## Phosphorylation sites in Erk1/2-deficient mouse embryonic stem cells with analogue-sensitive Erk2 after Raf induction [1-100 of 1605]

These mouse embryonic stem cells lack both endogenous Erk1 and Erk2. Instead they express an analogue-sensitive Erk2 (Q103A) together with a cRAF-ErT2 fusion that becomes active when 4-hydroxytamoxifen is added. The bulky ATP analogue 1-NM-PP1 selectively inhibits the engineered Erk2, while PD0325901 blocks MEK upstream of Erk. Cells were pretreated with vehicle, 1-NM-PP1 or the MEK inhibitor, then induced with 4-hydroxytamoxifen for 2 hours, alongside uninduced controls.

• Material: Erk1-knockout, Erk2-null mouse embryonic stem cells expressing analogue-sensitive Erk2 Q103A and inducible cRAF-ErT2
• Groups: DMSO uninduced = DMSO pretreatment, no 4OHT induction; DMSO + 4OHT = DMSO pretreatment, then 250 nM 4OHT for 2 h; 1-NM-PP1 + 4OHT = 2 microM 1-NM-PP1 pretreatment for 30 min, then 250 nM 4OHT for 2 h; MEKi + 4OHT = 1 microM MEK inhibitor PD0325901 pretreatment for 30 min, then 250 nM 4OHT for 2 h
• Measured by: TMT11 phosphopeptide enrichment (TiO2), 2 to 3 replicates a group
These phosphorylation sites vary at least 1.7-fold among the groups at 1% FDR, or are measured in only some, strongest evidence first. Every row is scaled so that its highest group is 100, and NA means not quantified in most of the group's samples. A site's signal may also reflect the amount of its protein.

• Tmod3 S71, Tropomodulin-3 [Q9JHJ0]; DMSO uninduced = 5, DMSO + 4OHT = 100, 1-NM-PP1 + 4OHT = 13, MEKi + 4OHT = 5
• Ddi2 S194, Protein DDI1 homolog 2 [A2ADY9]; DMSO uninduced = 6, DMSO + 4OHT = 100, 1-NM-PP1 + 4OHT = 14, MEKi + 4OHT = 5
• Skt S1550, Sickle tail protein [A2AQ25]; DMSO uninduced = 10, DMSO + 4OHT = 100, 1-NM-PP1 + 4OHT = 20, MEKi + 4OHT = 6
• Ankrd17 S1617, Ankyrin repeat domain-containing protein 17 [Q99NH0]; DMSO uninduced = 14, DMSO + 4OHT = 100, 1-NM-PP1 + 4OHT = 9, MEKi + 4OHT = 4
• Washc2 S870, WASH complex subunit 2 [Q6PGL7]; DMSO uninduced = 10, DMSO + 4OHT = 100, 1-NM-PP1 + 4OHT = 21, MEKi + 4OHT = 9
• Ythdc2 S1216, 3'-5' RNA helicase YTHDC2 [B2RR83]; DMSO uninduced = 9, DMSO + 4OHT = 100, 1-NM-PP1 + 4OHT = 15, MEKi + 4OHT = 5
• Fndc3a S244, Fibronectin type-III domain-containing protein 3A [Q8BX90]; DMSO uninduced = 12, DMSO + 4OHT = 100, 1-NM-PP1 + 4OHT = 18, MEKi + 4OHT = 9
• Washc2 S867, WASH complex subunit 2 [Q6PGL7]; DMSO uninduced = 10, DMSO + 4OHT = 100, 1-NM-PP1 + 4OHT = 22, MEKi + 4OHT = 9
• Arid1a S1927, AT-rich interactive domain-containing protein 1A [A2BH40]; DMSO uninduced = 10, DMSO + 4OHT = 100, 1-NM-PP1 + 4OHT = 12, MEKi + 4OHT = 7
• Acaca S23, Acetyl-CoA carboxylase 1 [Q5SWU9]; DMSO uninduced = 9, DMSO + 4OHT = 100, 1-NM-PP1 + 4OHT = 46, MEKi + 4OHT = 9
• Sos1 S1147, Son of sevenless homolog 1 [Q62245]; DMSO uninduced = 14, DMSO + 4OHT = 100, 1-NM-PP1 + 4OHT = 11, MEKi + 4OHT = 10
• MAPK1 T185, Mitogen-activated protein kinase 1 [P28482]; DMSO uninduced = 14, DMSO + 4OHT = 100, 1-NM-PP1 + 4OHT = 25, MEKi + 4OHT = 9
• Hdlbp S645, Vigilin [Q8VDJ3]; DMSO uninduced = 10, DMSO + 4OHT = 100, 1-NM-PP1 + 4OHT = 18, MEKi + 4OHT = 8
• Plekha7 T1091, Pleckstrin homology domain-containing family A member 7 [Q3UIL6]; DMSO uninduced = 13, DMSO + 4OHT = 100, 1-NM-PP1 + 4OHT = 19, MEKi + 4OHT = 6
• Sos1 S1120, Son of sevenless homolog 1 [Q62245]; DMSO uninduced = 8, DMSO + 4OHT = 100, 1-NM-PP1 + 4OHT = 15, MEKi + 4OHT = 8
• Cenpf S812, Centromere protein F [E9Q3P4]; DMSO uninduced = 21, DMSO + 4OHT = 100, 1-NM-PP1 + 4OHT = 22, MEKi + 4OHT = 5
• Prrc2c S899, Protein PRRC2C [Q3TLH4]; DMSO uninduced = 18, DMSO + 4OHT = 100, 1-NM-PP1 + 4OHT = 21, MEKi + 4OHT = 7
• MAPK1 Y187, Mitogen-activated protein kinase 1 [P28482]; DMSO uninduced = 16, DMSO + 4OHT = 100, 1-NM-PP1 + 4OHT = 27, MEKi + 4OHT = 10
• SSR1 S281 and/or S284, Translocon-associated protein subunit alpha [P43307]; DMSO uninduced = 17, DMSO + 4OHT = 100, 1-NM-PP1 + 4OHT = 14, MEKi + 4OHT = 4
• Erf S21, ETS domain-containing transcription factor ERF [P70459]; DMSO uninduced = 25, DMSO + 4OHT = 100, 1-NM-PP1 + 4OHT = 64, MEKi + 4OHT = 12
• Rtn4 S185, Reticulon-4 [Q99P72]; DMSO uninduced = 16, DMSO + 4OHT = 100, 1-NM-PP1 + 4OHT = 26, MEKi + 4OHT = 13
• Fam193a S302, Protein FAM193A [Q8CGI1]; DMSO uninduced = 14, DMSO + 4OHT = 100, 1-NM-PP1 + 4OHT = 24, MEKi + 4OHT = 13
• Dtnbp1 S11, Dysbindin [Q91WZ8]; DMSO uninduced = 13, DMSO + 4OHT = 100, 1-NM-PP1 + 4OHT = 15, MEKi + 4OHT = 9
• Ulk1 S622, Serine/threonine-protein kinase ULK1 [O70405]; DMSO uninduced = 14, DMSO + 4OHT = 100, 1-NM-PP1 + 4OHT = 29, MEKi + 4OHT = 13
• Morc2a S737, ATPase MORC2A [Q69ZX6]; DMSO uninduced = 14, DMSO + 4OHT = 100, 1-NM-PP1 + 4OHT = 31, MEKi + 4OHT = 8
• Washc2 S1305, WASH complex subunit 2 [Q6PGL7]; DMSO uninduced = 14, DMSO + 4OHT = 100, 1-NM-PP1 + 4OHT = 16, MEKi + 4OHT = 7
• Q6PIU9 S115, Uncharacterized protein FLJ45252 homolog; DMSO uninduced = 14, DMSO + 4OHT = 100, 1-NM-PP1 + 4OHT = 29, MEKi + 4OHT = 17
• Gtse1 S476, G2 and S phase-expressed protein 1 [Q8R080]; DMSO uninduced = 15, DMSO + 4OHT = 100, 1-NM-PP1 + 4OHT = 25, MEKi + 4OHT = 11
• Xrcc6 S518, X-ray repair cross-complementing protein 6 [P23475]; DMSO uninduced = 7, DMSO + 4OHT = 100, 1-NM-PP1 + 4OHT = 21, MEKi + 4OHT = 9
• CCT2 S260, T-complex protein 1 subunit beta [P78371]; DMSO uninduced = 17, DMSO + 4OHT = 100, 1-NM-PP1 + 4OHT = 20, MEKi + 4OHT = 8
• Skt S1557, Sickle tail protein [A2AQ25]; DMSO uninduced = 20, DMSO + 4OHT = 100, 1-NM-PP1 + 4OHT = 44, MEKi + 4OHT = 9
• Camk2d S315 and/or S319, Calcium/calmodulin-dependent protein kinase type II subunit delta [Q6PHZ2]; DMSO uninduced = 4, DMSO + 4OHT = 82, 1-NM-PP1 + 4OHT = 78, MEKi + 4OHT = 100
• Phf3 S660, PHD finger protein 3 [B2RQG2]; DMSO uninduced = 14, DMSO + 4OHT = 100, 1-NM-PP1 + 4OHT = 21, MEKi + 4OHT = 12
• RPS6KA6 S372 and/or S378, Ribosomal protein S6 kinase alpha-6 [Q9UK32]; DMSO uninduced = 24, DMSO + 4OHT = 87, 1-NM-PP1 + 4OHT = 100, MEKi + 4OHT = 13
• Ap3d1 S754 and/or S755 and/or T758, AP-3 complex subunit delta-1 [O54774]; DMSO uninduced = 10, DMSO + 4OHT = 100, 1-NM-PP1 + 4OHT = 8, MEKi + 4OHT = 3
• Eif4b S430, Eukaryotic translation initiation factor 4B [Q8BGD9]; DMSO uninduced = 43, DMSO + 4OHT = 100, 1-NM-PP1 + 4OHT = 25, MEKi + 4OHT = 4
• Sos1 S1153, Son of sevenless homolog 1 [Q62245]; DMSO uninduced = 16, DMSO + 4OHT = 100, 1-NM-PP1 + 4OHT = 19, MEKi + 4OHT = 16
• RPS6 S235, Small ribosomal subunit protein eS6 [P62753]; DMSO uninduced = 32, DMSO + 4OHT = 100, 1-NM-PP1 + 4OHT = 23, MEKi + 4OHT = 13
• Shroom3 S755, Protein Shroom3 [Q9QXN0]; DMSO uninduced = 22, DMSO + 4OHT = 100, 1-NM-PP1 + 4OHT = 25, MEKi + 4OHT = 14
• Sos1 S1123, Son of sevenless homolog 1 [Q62245]; DMSO uninduced = 16, DMSO + 4OHT = 100, 1-NM-PP1 + 4OHT = 21, MEKi + 4OHT = 16
• Phf2 S1057, Lysine-specific demethylase PHF2 [Q9WTU0]; DMSO uninduced = 29, DMSO + 4OHT = 100, 1-NM-PP1 + 4OHT = 42, MEKi + 4OHT = 13
• Csnk1e S405 and/or S408, Casein kinase I isoform epsilon [Q9JMK2]; DMSO uninduced = 100, DMSO + 4OHT = 69, 1-NM-PP1 + 4OHT = 12, MEKi + 4OHT = 89
• Rif1 S1705, Telomere-associated protein RIF1 [Q6PR54]; DMSO uninduced = 100, DMSO + 4OHT = 91, 1-NM-PP1 + 4OHT = 8, MEKi + 4OHT = 5
• Ybx1/Ybx2/Ybx3 S100, Y-box-binding protein 1 [P62960]; DMSO uninduced = 15, DMSO + 4OHT = 100, 1-NM-PP1 + 4OHT = 30, MEKi + 4OHT = 21
• Eif2a S522, Eukaryotic translation initiation factor 2A [Q8BJW6]; DMSO uninduced = 22, DMSO + 4OHT = 100, 1-NM-PP1 + 4OHT = 28, MEKi + 4OHT = 15
• Cdc42ep3 S100, Cdc42 effector protein 3 [Q9CQC5]; DMSO uninduced = 11, DMSO + 4OHT = 100, 1-NM-PP1 + 4OHT = 23, MEKi + 4OHT = 16
• Phip S1315, PH-interacting protein [Q8VDD9]; DMSO uninduced = 26, DMSO + 4OHT = 100, 1-NM-PP1 + 4OHT = 23, MEKi + 4OHT = 16
• OXR1 S201, Oxidation resistance protein 1 [Q8N573]; DMSO uninduced = 19, DMSO + 4OHT = 100, 1-NM-PP1 + 4OHT = 39, MEKi + 4OHT = 20
• Raf1 S43, RAF proto-oncogene serine/threonine-protein kinase [Q99N57]; DMSO uninduced = 26, DMSO + 4OHT = 100, 1-NM-PP1 + 4OHT = 32, MEKi + 4OHT = 12
• Cfl1 S24, Cofilin-1 [P18760]; DMSO uninduced = 15, DMSO + 4OHT = 100, 1-NM-PP1 + 4OHT = 26, MEKi + 4OHT = 15
• Ulk1 S614, Serine/threonine-protein kinase ULK1 [O70405]; DMSO uninduced = 19, DMSO + 4OHT = 100, 1-NM-PP1 + 4OHT = 34, MEKi + 4OHT = 18
• Tcea3 T125, Transcription elongation factor A protein 3 [P23881]; DMSO uninduced = 28, DMSO + 4OHT = 100, 1-NM-PP1 + 4OHT = 17, MEKi + 4OHT = 5
• Nup214 S964, Nuclear pore complex protein Nup214 [Q80U93]; DMSO uninduced = 24, DMSO + 4OHT = 100, 1-NM-PP1 + 4OHT = 27, MEKi + 4OHT = 18
• Rps6ka1 T373, Ribosomal protein S6 kinase alpha-1 [P18653]; DMSO uninduced = 17, DMSO + 4OHT = 100, 1-NM-PP1 + 4OHT = 23, MEKi + 4OHT = 14
• Pfkfb3 S507, 6-phosphofructo-2-kinase/fructose-2, 6-biphosphatase 3 splice variant 2 [A7UAK5]; DMSO uninduced = 21, DMSO + 4OHT = 100, 1-NM-PP1 + 4OHT = 28, MEKi + 4OHT = 18
• Shroom3 S756, Protein Shroom3 [Q9QXN0]; DMSO uninduced = 17, DMSO + 4OHT = 100, 1-NM-PP1 + 4OHT = 22, MEKi + 4OHT = 13
• FOS S373, Protein c-Fos [P01100]; DMSO uninduced = 20, DMSO + 4OHT = 100, 1-NM-PP1 + 4OHT = 23, MEKi + 4OHT = 23
• Cc2d1b S455, Coiled-coil and C2 domain-containing protein 1B [Q8BRN9]; DMSO uninduced = 19, DMSO + 4OHT = 100, 1-NM-PP1 + 4OHT = 27, MEKi + 4OHT = 18
• Naa38 S29, N-alpha-acetyltransferase 38, NatC auxiliary subunit [Q9D2U5]; DMSO uninduced = 100, DMSO + 4OHT = 13, 1-NM-PP1 + 4OHT = 20, MEKi + 4OHT = 78
• Epha2 S902, Ephrin type-A receptor 2 [Q03145]; DMSO uninduced = 26, DMSO + 4OHT = 100, 1-NM-PP1 + 4OHT = 59, MEKi + 4OHT = 19
• Wapl S452, Wings apart-like protein homolog [Q65Z40]; DMSO uninduced = 21, DMSO + 4OHT = 100, 1-NM-PP1 + 4OHT = 24, MEKi + 4OHT = 20
• OXR1 S204, Oxidation resistance protein 1 [Q8N573]; DMSO uninduced = 19, DMSO + 4OHT = 100, 1-NM-PP1 + 4OHT = 33, MEKi + 4OHT = 23
• S1pr2 S329, Sphingosine 1-phosphate receptor 2 [P52592]; DMSO uninduced = 17, DMSO + 4OHT = 100, 1-NM-PP1 + 4OHT = 22, MEKi + 4OHT = 14
• Clcc1 S433, Chloride channel CLIC-like protein 1 [Q99LI2]; DMSO uninduced = 23, DMSO + 4OHT = 100, 1-NM-PP1 + 4OHT = 35, MEKi + 4OHT = 15
• Sos1 S1118, Son of sevenless homolog 1 [Q62245]; DMSO uninduced = 19, DMSO + 4OHT = 100, 1-NM-PP1 + 4OHT = 22, MEKi + 4OHT = 17
• Zc3h11a S289, Zinc finger CCCH domain-containing protein 11A [Q6NZF1]; DMSO uninduced = 20, DMSO + 4OHT = 100, 1-NM-PP1 + 4OHT = 31, MEKi + 4OHT = 16
• Afdn S1795, Afadin [Q9QZQ1]; DMSO uninduced = 21, DMSO + 4OHT = 100, 1-NM-PP1 + 4OHT = 32, MEKi + 4OHT = 16
• Arvcf S914, Splicing regulator ARVCF [P98203]; DMSO uninduced = 25, DMSO + 4OHT = 100, 1-NM-PP1 + 4OHT = 27, MEKi + 4OHT = 13
• Ahnak S4890, AHNAK nucleoprotein [E9Q616]; DMSO uninduced = 22, DMSO + 4OHT = 100, 1-NM-PP1 + 4OHT = 53, MEKi + 4OHT = 14
• Raph1 S858 and/or S861, Ras association (RalGDS/AF-6) and pleckstrin homology domains 1 [F2Z3U3]; DMSO uninduced = 17, DMSO + 4OHT = 100, 1-NM-PP1 + 4OHT = 31, MEKi + 4OHT = 20
• Gigyf1 S235, GRB10-interacting GYF protein 1 [Q99MR1]; DMSO uninduced = 23, DMSO + 4OHT = 100, 1-NM-PP1 + 4OHT = 42, MEKi + 4OHT = 13
• Dennd4c S1234, DENN domain-containing protein 4C [A6H8H2]; DMSO uninduced = 18, DMSO + 4OHT = 100, 1-NM-PP1 + 4OHT = 24, MEKi + 4OHT = 17
• Phf2 S899, Lysine-specific demethylase PHF2 [Q9WTU0]; DMSO uninduced = 17, DMSO + 4OHT = 100, 1-NM-PP1 + 4OHT = 23, MEKi + 4OHT = 14
• Plekhg3 S603, Pleckstrin homology domain-containing family G member 3 [Q4VAC9]; DMSO uninduced = 17, DMSO + 4OHT = 100, 1-NM-PP1 + 4OHT = 23, MEKi + 4OHT = 15
• Cep170/Plin5 S1150, Centrosomal protein of 170 kDa [Q6A065]; DMSO uninduced = 21, DMSO + 4OHT = 100, 1-NM-PP1 + 4OHT = 50, MEKi + 4OHT = 15
• Rhbdf2 S293, Inactive rhomboid protein 2 [Q80WQ6]; DMSO uninduced = 19, DMSO + 4OHT = 100, 1-NM-PP1 + 4OHT = 25, MEKi + 4OHT = 20
• Lmtk2 S788, Serine/threonine-protein kinase LMTK2 [Q3TYD6]; DMSO uninduced = 26, DMSO + 4OHT = 100, 1-NM-PP1 + 4OHT = 32, MEKi + 4OHT = 19
• Epha2 S898, Ephrin type-A receptor 2 [Q03145]; DMSO uninduced = 26, DMSO + 4OHT = 100, 1-NM-PP1 + 4OHT = 53, MEKi + 4OHT = 22
• Abcf1 S90, ATP-binding cassette sub-family F member 1 [Q6P542]; DMSO uninduced = 100, DMSO + 4OHT = 30, 1-NM-PP1 + 4OHT = 14, MEKi + 4OHT = 6
• Iws1 T668, Protein IWS1 homolog [Q8C1D8]; DMSO uninduced = 20, DMSO + 4OHT = 100, 1-NM-PP1 + 4OHT = 27, MEKi + 4OHT = 17
• Gtse1 S311, G2 and S phase-expressed protein 1 [Q8R080]; DMSO uninduced = 26, DMSO + 4OHT = 100, 1-NM-PP1 + 4OHT = 32, MEKi + 4OHT = 13
• Camk2g S315, Calcium/calmodulin-dependent protein kinase type II subunit gamma [Q923T9]; DMSO uninduced = 10, DMSO + 4OHT = 93, 1-NM-PP1 + 4OHT = 100, MEKi + 4OHT = 53
• Bod1l S1071, Biorientation of chromosomes in cell division protein 1-like 1 [E9Q6J5]; DMSO uninduced = 32, DMSO + 4OHT = 100, 1-NM-PP1 + 4OHT = 21, MEKi + 4OHT = 9
• Hbs1l S148, HBS1-like protein [Q69ZS7]; DMSO uninduced = 22, DMSO + 4OHT = 100, 1-NM-PP1 + 4OHT = 24, MEKi + 4OHT = 18
• Mprip T623, Myosin phosphatase Rho-interacting protein [P97434]; DMSO uninduced = 21, DMSO + 4OHT = 100, 1-NM-PP1 + 4OHT = 27, MEKi + 4OHT = 25
• HNRNPC S162, Heterogeneous nuclear ribonucleoproteins C1/C2 [P07910]; DMSO uninduced = 100, DMSO + 4OHT = 39, 1-NM-PP1 + 4OHT = 20, MEKi + 4OHT = 7
• Morc2a S741, ATPase MORC2A [Q69ZX6]; DMSO uninduced = 19, DMSO + 4OHT = 100, 1-NM-PP1 + 4OHT = 36, MEKi + 4OHT = 14
• Trappc6a S159, Trafficking protein particle complex subunit 6A [Q78XR0]; DMSO uninduced = 18, DMSO + 4OHT = 100, 1-NM-PP1 + 4OHT = 21, MEKi + 4OHT = 17
• S100pbp S294, S100P-binding protein [Q9D5K4]; DMSO uninduced = 25, DMSO + 4OHT = 100, 1-NM-PP1 + 4OHT = 39, MEKi + 4OHT = 18
• Rsf1 S1286, Remodeling and spacing factor 1 [E9PWW9]; DMSO uninduced = 52, DMSO + 4OHT = 14, 1-NM-PP1 + 4OHT = 42, MEKi + 4OHT = 100
• Ahnak S136, AHNAK nucleoprotein [E9Q616]; DMSO uninduced = 32, DMSO + 4OHT = 100, 1-NM-PP1 + 4OHT = 57, MEKi + 4OHT = 15
• Gorasp1 T216 and/or T220, Golgi reassembly-stacking protein 1 [Q91X51]; DMSO uninduced = 21, DMSO + 4OHT = 100, 1-NM-PP1 + 4OHT = 31, MEKi + 4OHT = 28
• TXNL4A S132, Thioredoxin-like protein 4A [P83876]; DMSO uninduced = 21, DMSO + 4OHT = 100, 1-NM-PP1 + 4OHT = 24, MEKi + 4OHT = 19
• Smarcc1 S318, SWI/SNF complex subunit SMARCC1 [P97496]; DMSO uninduced = 73, DMSO + 4OHT = 100, 1-NM-PP1 + 4OHT = 29, MEKi + 4OHT = 8
• Csnk1e T407, Casein kinase I isoform epsilon [Q9JMK2]; DMSO uninduced = 100, DMSO + 4OHT = 71, 1-NM-PP1 + 4OHT = 14, MEKi + 4OHT = 89
• Pex1 S1217, Peroxisomal ATPase PEX1 [Q5BL07]; DMSO uninduced = 22, DMSO + 4OHT = 100, 1-NM-PP1 + 4OHT = 25, MEKi + 4OHT = 18
• Herc1 S2724, HECT-type E3 ubiquitin transferase [E9PZP8]; DMSO uninduced = 22, DMSO + 4OHT = 100, 1-NM-PP1 + 4OHT = 38, MEKi + 4OHT = 19
• Pik3c2a S1553, Phosphatidylinositol 4-phosphate 3-kinase C2 domain-containing subunit alpha [Q61194]; DMSO uninduced = 17, DMSO + 4OHT = 100, 1-NM-PP1 + 4OHT = 51, MEKi + 4OHT = 35
• Map1b S561, Microtubule-associated protein 1B [P14873]; DMSO uninduced = 21, DMSO + 4OHT = 100, 1-NM-PP1 + 4OHT = 27, MEKi + 4OHT = 18
• Zc3h11a S743, Zinc finger CCCH domain-containing protein 11A [Q6NZF1]; DMSO uninduced = 30, DMSO + 4OHT = 100, 1-NM-PP1 + 4OHT = 32, MEKi + 4OHT = 15

Raf induction strongly raises phosphorylation of many sites, and both inhibitors bring most of them back to near-baseline levels. Among these are the Erk2 activation loop (MAPK1 T185 and Y187) and two sites on Sos1 (S1120 and S1147), a known Erk feedback target. Erf S21 is fully reversed by MEK inhibition but only partly by 1-NM-PP1. Sites such as those on Tmod3, Washc2 and Sickle tail follow the same pattern, marking them as Erk-dependent in these cells.